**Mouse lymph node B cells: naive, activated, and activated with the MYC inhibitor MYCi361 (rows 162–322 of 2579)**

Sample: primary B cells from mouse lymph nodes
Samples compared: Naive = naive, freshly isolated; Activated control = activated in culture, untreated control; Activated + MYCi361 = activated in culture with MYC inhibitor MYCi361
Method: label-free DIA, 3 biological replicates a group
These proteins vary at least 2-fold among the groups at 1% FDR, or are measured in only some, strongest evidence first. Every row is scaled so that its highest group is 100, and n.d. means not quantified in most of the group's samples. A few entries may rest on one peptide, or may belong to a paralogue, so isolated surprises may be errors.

Znf22 – Zinc finger protein 22 [Naive = 100, Activated control = 13, Activated + MYCi361 = 28]
Sh3pxd2a – SH3 and PX domain-containing protein 2A [Naive = 100, Activated control = n.d., Activated + MYCi361 = 4]
Faah – Fatty-acid amide hydrolase 1 [Naive = 100, Activated control = 8, Activated + MYCi361 = 16]
Tubb6 – Tubulin beta-6 chain [Naive = 100, Activated control = 10, Activated + MYCi361 = 19]
Tti2 – TELO2-interacting protein 2 [Naive = 10, Activated control = 100, Activated + MYCi361 = 59]
Itgb1bp1 – Integrin beta-1-binding protein 1 [Naive = 7, Activated control = 80, Activated + MYCi361 = 100]
Sema4d – Semaphorin-4D [Naive = 100, Activated control = 18, Activated + MYCi361 = 15]
Ptdss1 – Phosphatidylserine synthase 1 [Naive = 100, Activated control = 11, Activated + MYCi361 = 24]
Pinx1 – PIN2/TERF1-interacting telomerase inhibitor 1 [Naive = 10, Activated control = 100, Activated + MYCi361 = 50]
Calhm2 – Calcium homeostasis modulator protein 2 [Naive = 100, Activated control = 12, Activated + MYCi361 = 21]
Atp5f1d – ATP synthase F(1) complex subunit delta, mitochondrial [Naive = 15, Activated control = 100, Activated + MYCi361 = 71]
Atp5pf – ATP synthase peripheral stalk subunit F6, mitochondrial [Naive = 9, Activated control = 100, Activated + MYCi361 = 84]
Mien1 – Migration and invasion enhancer 1 [Naive = 9, Activated control = 100, Activated + MYCi361 = 98]
Tgoln1 – Trans-Golgi network integral membrane protein 1 [Naive = 8, Activated control = 100, Activated + MYCi361 = 44]
Dnajc5 – DnaJ homolog subfamily C member 5 [Naive = 100, Activated control = 13, Activated + MYCi361 = 15]
Atxn10 – Ataxin-10 [Naive = 13, Activated control = 100, Activated + MYCi361 = 44]
Nkrf – NF-kappa-B-repressing factor [Naive = 13, Activated control = 100, Activated + MYCi361 = 74]
Rdh12 – Retinol dehydrogenase 12 [Naive = 100, Activated control = 9, Activated + MYCi361 = 14]
Klhl9 – Kelch-like protein 9 [Naive = 6, Activated control = 42, Activated + MYCi361 = 100]
Ankrd17 – Ankyrin repeat domain-containing protein 17 [Naive = 13, Activated control = 100, Activated + MYCi361 = 49]
Man2a1 – Alpha-mannosidase 2 [Naive = 100, Activated control = 26, Activated + MYCi361 = 16]
Epsti1 – Epithelial-stromal interaction protein 1 [Naive = 100, Activated control = 13, Activated + MYCi361 = 14]
P10404 – MLV-related proviral Env polyprotein [Naive = 10, Activated control = 100, Activated + MYCi361 = 32]
Ttc27 – Tetratricopeptide repeat protein 27 [Naive = 16, Activated control = 100, Activated + MYCi361 = 73]
Gabarapl2 – Gamma-aminobutyric acid receptor-associated protein-like 2 [Naive = 16, Activated control = 100, Activated + MYCi361 = 83]
Srpk3 – SRSF protein kinase 3 [Naive = 100, Activated control = 13, Activated + MYCi361 = 27]
Slc33a1 – Acetyl-coenzyme A transporter 1 [Naive = 8, Activated control = 73, Activated + MYCi361 = 100]
Serpinf1 – Pigment epithelium-derived factor [Naive = 100, Activated control = 10, Activated + MYCi361 = 23]
Polg – DNA polymerase subunit gamma-1 [Naive = 8, Activated control = 100, Activated + MYCi361 = 58]
Srm – Spermidine synthase [Naive = 15, Activated control = 100, Activated + MYCi361 = 62]
Glg1 – Golgi apparatus protein 1 [Naive = 100, Activated control = 72, Activated + MYCi361 = 12]
Cdkn1b – Cyclin-dependent kinase inhibitor 1B [Naive = 100, Activated control = 9, Activated + MYCi361 = 45]
Dhx33 – ATP-dependent RNA helicase DHX33 [Naive = 13, Activated control = 100, Activated + MYCi361 = 69]
Fgd2 – FYVE, RhoGEF and PH domain-containing protein 2 [Naive = 100, Activated control = 16, Activated + MYCi361 = 16]
Cish – Cytokine-inducible SH2-containing protein [Naive = n.d., Activated control = 100, Activated + MYCi361 = 8]
Atf6b – Cyclic AMP-dependent transcription factor ATF-6 beta [Naive = 10, Activated control = 100, Activated + MYCi361 = 69]
Rpl4 – Large ribosomal subunit protein uL4 [Naive = 14, Activated control = 100, Activated + MYCi361 = 59]
Chaf1a – Chromatin assembly factor 1 subunit A [Naive = n.d., Activated control = 100, Activated + MYCi361 = 8]
Noc4l – Nucleolar complex protein 4 homolog [Naive = 15, Activated control = 100, Activated + MYCi361 = 70]
Psap – Prosaposin [Naive = 10, Activated control = 69, Activated + MYCi361 = 100]
Rpl13a – Large ribosomal subunit protein uL13 [Naive = 14, Activated control = 100, Activated + MYCi361 = 63]
Il4r – Interleukin-4 receptor subunit alpha [Naive = 100, Activated control = n.d., Activated + MYCi361 = 5]
Coq8b – Atypical kinase COQ8B, mitochondrial [Naive = 13, Activated control = 85, Activated + MYCi361 = 100]
Polr2l – DNA-directed RNA polymerases I, II, and III subunit RPABC5 [Naive = 14, Activated control = 100, Activated + MYCi361 = 66]
Xylt1 – Xylosyltransferase 1 [Naive = 6, Activated control = 100, Activated + MYCi361 = 20]
Chchd10 – Q2CHCH domain-containing protein [Naive = 5, Activated control = n.d., Activated + MYCi361 = 100]
Hsh2d – Hematopoietic SH2 domain-containing protein [Naive = 100, Activated control = 10, Activated + MYCi361 = 14]
Hacl1 – 2-hydroxyacyl-CoA lyase 1 [Naive = 100, Activated control = 10, Activated + MYCi361 = 13]
Pno1 – RNA-binding protein PNO1 [Naive = 18, Activated control = 100, Activated + MYCi361 = 82]
Nab2 – NGFI-A-binding protein 2 [Naive = 15, Activated control = 100, Activated + MYCi361 = 55]
Ccdc86 – Coiled-coil domain-containing protein 86 [Naive = 17, Activated control = 100, Activated + MYCi361 = 71]
Pmf1 – Polyamine-modulated factor 1 [Naive = 5, Activated control = 100, Activated + MYCi361 = 53]
Ddx54 – ATP-dependent RNA helicase DDX54 [Naive = 15, Activated control = 100, Activated + MYCi361 = 52]
Chtop – Chromatin target of PRMT1 protein [Naive = 100, Activated control = 16, Activated + MYCi361 = 24]
Dop1a – Protein DOP1A [Naive = 100, Activated control = 10, Activated + MYCi361 = 10]
Sharpin – Sharpin [Naive = 100, Activated control = 12, Activated + MYCi361 = 13]
Itgb7 – Integrin beta-7 [Naive = 100, Activated control = 11, Activated + MYCi361 = 44]
Cd44 – CD44 antigen [Naive = 16, Activated control = 99, Activated + MYCi361 = 100]
Ighv2-5 – A0A075B5Immunoglobulin heavy variable 2-5 [Naive = 100, Activated control = 18, Activated + MYCi361 = 11]
Pdcd4 – Programmed cell death protein 4 [Naive = 100, Activated control = 15, Activated + MYCi361 = 18]
Itpr3 – Inositol 1,4,5-trisphosphate-gated calcium channel ITPR3 [Naive = 100, Activated control = 19, Activated + MYCi361 = 26]
Eef1b – Elongation factor 1-beta [Naive = 17, Activated control = 100, Activated + MYCi361 = 52]
H2ac21 – Histone H2A type 2-B [Naive = 100, Activated control = 9, Activated + MYCi361 = 27]
Syne2 – Nesprin-2 [Naive = 100, Activated control = 3, Activated + MYCi361 = 12]
Shmt2 – Serine hydroxymethyltransferase, mitochondrial [Naive = 18, Activated control = 79, Activated + MYCi361 = 100]
Ghitm – Growth hormone-inducible transmembrane protein [Naive = 16, Activated control = 30, Activated + MYCi361 = 100]
Naa20 – N-alpha-acetyltransferase 20 [Naive = 17, Activated control = 100, Activated + MYCi361 = 78]
Txlna – Alpha-taxilin [Naive = 16, Activated control = 100, Activated + MYCi361 = 56]
Mkln1 – Muskelin [Naive = 12, Activated control = 100, Activated + MYCi361 = 56]
Cox17 – Cytochrome c oxidase copper chaperone [Naive = 11, Activated control = 100, Activated + MYCi361 = 52]
Prmt3 – Protein arginine N-methyltransferase 3 [Naive = 16, Activated control = 100, Activated + MYCi361 = 73]
Riok2 – Serine/threonine-protein kinase RIO2 [Naive = 16, Activated control = 100, Activated + MYCi361 = 66]
Dok3 – Docking protein 3 [Naive = 100, Activated control = 12, Activated + MYCi361 = 22]
Snx20 – Sorting nexin-20 [Naive = 100, Activated control = 12, Activated + MYCi361 = 16]
Cmss1 – Protein CMSS1 [Naive = 16, Activated control = 86, Activated + MYCi361 = 100]
Hmgn3 – High mobility group nucleosome-binding domain-containing protein 3 [Naive = 100, Activated control = 16, Activated + MYCi361 = 6]
Cox16 – Cytochrome c oxidase assembly protein COX16 homolog, mitochondrial [Naive = 15, Activated control = 92, Activated + MYCi361 = 100]
Tab2 – TGF-beta-activated kinase 1 and MAP3K7-binding protein 2 [Naive = 100, Activated control = 10, Activated + MYCi361 = 20]
Q3UE31 – Uncharacterized protein KIAA0930 homolog [Naive = 100, Activated control = 12, Activated + MYCi361 = 13]
Lrrk1 – Leucine-rich repeat serine/threonine-protein kinase 1 [Naive = 100, Activated control = 14, Activated + MYCi361 = 22]
Bltp2 – Bridge-like lipid transfer protein family member 2 [Naive = 100, Activated control = 11, Activated + MYCi361 = 13]
Sdf2 – Stromal cell-derived factor 2 [Naive = 100, Activated control = 16, Activated + MYCi361 = 15]
Impdh2 – Inosine-5'-monophosphate dehydrogenase 2 [Naive = 17, Activated control = 100, Activated + MYCi361 = 58]
Slc25a17 – Peroxisomal membrane protein PMP34 [Naive = 15, Activated control = 100, Activated + MYCi361 = 71]
Rnf168 – E3 ubiquitin-protein ligase RNF168 [Naive = 6, Activated control = 100, Activated + MYCi361 = 56]
Esf1 – ESF1 homolog [Naive = 17, Activated control = 100, Activated + MYCi361 = 88]
Dnajc24 – DnaJ homolog subfamily C member 24 [Naive = 15, Activated control = 100, Activated + MYCi361 = 82]
Aasdhppt – L-aminoadipate-semialdehyde dehydrogenase-phosphopantetheinyl transferase [Naive = 16, Activated control = 100, Activated + MYCi361 = 84]
Ralgps2 – Ras-specific guanine nucleotide-releasing factor RalGPS2 [Naive = 100, Activated control = 17, Activated + MYCi361 = 25]
Rpl29 – Large ribosomal subunit protein eL29 [Naive = 100, Activated control = 21, Activated + MYCi361 = 17]
Lyar – Cell growth-regulating nucleolar protein [Naive = 18, Activated control = 100, Activated + MYCi361 = 58]
Abcf2 – ATP-binding cassette sub-family F member 2 [Naive = 17, Activated control = 100, Activated + MYCi361 = 65]
Dennd3 – DENN domain-containing protein 3 [Naive = 100, Activated control = 17, Activated + MYCi361 = 34]
Eef2k – Eukaryotic elongation factor 2 kinase [Naive = 100, Activated control = 6, Activated + MYCi361 = 7]
Pdcd2l – Programmed cell death protein 2-like [Naive = 14, Activated control = 100, Activated + MYCi361 = 72]
Eef1a1 – Elongation factor 1-alpha 1 [Naive = 21, Activated control = 100, Activated + MYCi361 = 65]
Fau – Ubiquitin-like FUBI-ribosomal protein eS30 fusion protein [Naive = 18, Activated control = 100, Activated + MYCi361 = 70]
Pisd – Phosphatidylserine decarboxylase proenzyme, mitochondrial [Naive = 16, Activated control = 100, Activated + MYCi361 = 90]
Unc13d – Protein unc-13 homolog D [Naive = 100, Activated control = 19, Activated + MYCi361 = 35]
Gemin6 – Gem-associated protein 6 [Naive = 14, Activated control = 100, Activated + MYCi361 = 73]
Cdk6 – Cyclin-dependent kinase 6 [Naive = 17, Activated control = 100, Activated + MYCi361 = 80]
Arhgap18 – Rho GTPase-activating protein 18 [Naive = 100, Activated control = 7, Activated + MYCi361 = 24]
Bola2 – BolA-like protein 2 [Naive = 19, Activated control = 100, Activated + MYCi361 = 66]
Dennd1c – DENN domain-containing protein 1C [Naive = 100, Activated control = 11, Activated + MYCi361 = 25]
Nt5dc3 – 5'-nucleotidase domain-containing protein 3 [Naive = 17, Activated control = 100, Activated + MYCi361 = 90]
Foxp4 – Forkhead box protein P4 [Naive = 16, Activated control = 100, Activated + MYCi361 = 52]
Rgs14 – Regulator of G-protein signaling 14 [Naive = 100, Activated control = 16, Activated + MYCi361 = 29]
Gnl3 – Guanine nucleotide-binding protein-like 3 [Naive = 20, Activated control = 100, Activated + MYCi361 = 80]
Slc6a6 – Sodium- and chloride-dependent taurine transporter [Naive = 8, Activated control = 100, Activated + MYCi361 = 33]
Cnn2 – Calponin-2 [Naive = 100, Activated control = 20, Activated + MYCi361 = 26]
Tmed7 – D3Transmembrane p24 trafficking protein 7 [Naive = 100, Activated control = 57, Activated + MYCi361 = 13]
Csde1 – Cold shock domain-containing protein E1 [Naive = 17, Activated control = 100, Activated + MYCi361 = 50]
Rpl35 – Large ribosomal subunit protein uL29 [Naive = 19, Activated control = 100, Activated + MYCi361 = 63]
Rpl27a – Large ribosomal subunit protein uL15 [Naive = 18, Activated control = 100, Activated + MYCi361 = 58]
Il4i1 – L-amino-acid oxidase [Naive = 13, Activated control = 100, Activated + MYCi361 = 46]
Ecm1 – Extracellular matrix protein 1 [Naive = 13, Activated control = 87, Activated + MYCi361 = 100]
Calm1/Calm2/Calm3 – Calmodulin-1 [Naive = 16, Activated control = 77, Activated + MYCi361 = 100]
Tdg – G/T mismatch-specific thymine DNA glycosylase [Naive = 9, Activated control = 90, Activated + MYCi361 = 100]
Znf706 – Zinc finger protein 706 [Naive = 100, Activated control = 18, Activated + MYCi361 = 16]
Grsf1 – G-rich sequence factor 1 [Naive = 17, Activated control = 100, Activated + MYCi361 = 64]
Rps6ka5 – Ribosomal protein S6 kinase alpha-5 [Naive = 100, Activated control = 18, Activated + MYCi361 = 30]
Ipo4 – Importin-4 [Naive = 20, Activated control = 100, Activated + MYCi361 = 80]
Arhgef18 – Rho guanine nucleotide exchange factor 18 [Naive = 100, Activated control = 15, Activated + MYCi361 = 27]
Glce – D-glucuronyl C5-epimerase [Naive = 5, Activated control = 100, Activated + MYCi361 = 37]
Ttc38 – Tetratricopeptide repeat protein 38 [Naive = 100, Activated control = 14, Activated + MYCi361 = 21]
Tysnd1 – Peroxisomal leader peptide-processing protease [Naive = 9, Activated control = 82, Activated + MYCi361 = 100]
Ncapg – E9Non-SMC condensin I complex, subunit G [Naive = 9, Activated control = 100, Activated + MYCi361 = 3]
Aars1 – Alanine--tRNA ligase, cytoplasmic [Naive = 21, Activated control = 77, Activated + MYCi361 = 100]
Bicd2 – Protein bicaudal D homolog 2 [Naive = 14, Activated control = 100, Activated + MYCi361 = 67]
Rplp2 – Large ribosomal subunit protein P2 [Naive = 17, Activated control = 100, Activated + MYCi361 = 52]
Nars1 – Asparagine--tRNA ligase, cytoplasmic [Naive = 23, Activated control = 82, Activated + MYCi361 = 100]
Fundc2 – FUN14 domain-containing protein 2 [Naive = 16, Activated control = 100, Activated + MYCi361 = 56]
Elob – Elongin-B [Naive = 22, Activated control = 100, Activated + MYCi361 = 86]
Psmb5 – Proteasome subunit beta type-5 [Naive = 8, Activated control = 98, Activated + MYCi361 = 100]
Gphn – Gephyrin [Naive = 19, Activated control = 100, Activated + MYCi361 = 83]
Smarca2 – SWI/SNF-related matrix-associated actin-dependent regulator of chromatin subfamily A member 2 [Naive = 100, Activated control = 17, Activated + MYCi361 = 32]
Dolpp1 – Dolichyldiphosphatase 1 [Naive = 100, Activated control = 13, Activated + MYCi361 = 15]
Rgl2 – Ral guanine nucleotide dissociation stimulator-like 2 [Naive = 100, Activated control = 16, Activated + MYCi361 = 28]
Hgs – Hepatocyte growth factor-regulated tyrosine kinase substrate [Naive = 100, Activated control = 18, Activated + MYCi361 = 17]
Rabgap1l – Rab GTPase-activating protein 1-like [Naive = 19, Activated control = 100, Activated + MYCi361 = 84]
Rin3 – Ras and Rab interactor 3 [Naive = 100, Activated control = 11, Activated + MYCi361 = 39]
Hycc1 – Hyccin [Naive = 100, Activated control = 14, Activated + MYCi361 = 19]
Dnmt3a – DNA (cytosine-5)-methyltransferase 3A [Naive = 13, Activated control = 100, Activated + MYCi361 = 35]
Fbxl8 – F-box/LRR-repeat protein 8 [Naive = 100, Activated control = 12, Activated + MYCi361 = 28]
Nudc – Nuclear migration protein nudC [Naive = 21, Activated control = 100, Activated + MYCi361 = 68]
Mcm3 – DNA replication licensing factor MCM3 [Naive = 14, Activated control = 100, Activated + MYCi361 = 25]
Prpsap1 – Phosphoribosyl pyrophosphate synthase-associated protein 1 [Naive = 100, Activated control = 19, Activated + MYCi361 = 29]
Pld4 – 5'-3' exonuclease PLD4 [Naive = 100, Activated control = 18, Activated + MYCi361 = 38]
C1qbp – Complement component 1 Q subcomponent-binding protein, mitochondrial [Naive = 21, Activated control = 100, Activated + MYCi361 = 82]
Gbp7 – Guanylate-binding protein 7 [Naive = 100, Activated control = 16, Activated + MYCi361 = 17]
Faap100 – Fanconi anemia core complex-associated protein 100 [Naive = 11, Activated control = 100, Activated + MYCi361 = 52]
Egr3 – Early growth response protein 3 [Naive = 17, Activated control = 100, Activated + MYCi361 = 53]
Agap2 – Arf-GAP with GTPase, ANK repeat and PH domain-containing protein 2 [Naive = 100, Activated control = 17, Activated + MYCi361 = 32]
Hdlbp – Vigilin [Naive = 18, Activated control = 100, Activated + MYCi361 = 62]
Gclm – Glutamate--cysteine ligase regulatory subunit [Naive = 21, Activated control = 94, Activated + MYCi361 = 100]
Selenbp1 – Methanethiol oxidase [Naive = 100, Activated control = 13, Activated + MYCi361 = 19]
Gstcd – Glutathione S-transferase C-terminal domain-containing protein [Naive = 11, Activated control = 100, Activated + MYCi361 = 82]
Larp1 – La-related protein 1 [Naive = 21, Activated control = 100, Activated + MYCi361 = 73]
Icam1 – Intercellular adhesion molecule 1 [Naive = 18, Activated control = 100, Activated + MYCi361 = 60]
Rpl7 – Large ribosomal subunit protein uL30 [Naive = 18, Activated control = 100, Activated + MYCi361 = 66]
Tbc1d10c – Carabin [Naive = 100, Activated control = 15, Activated + MYCi361 = 25]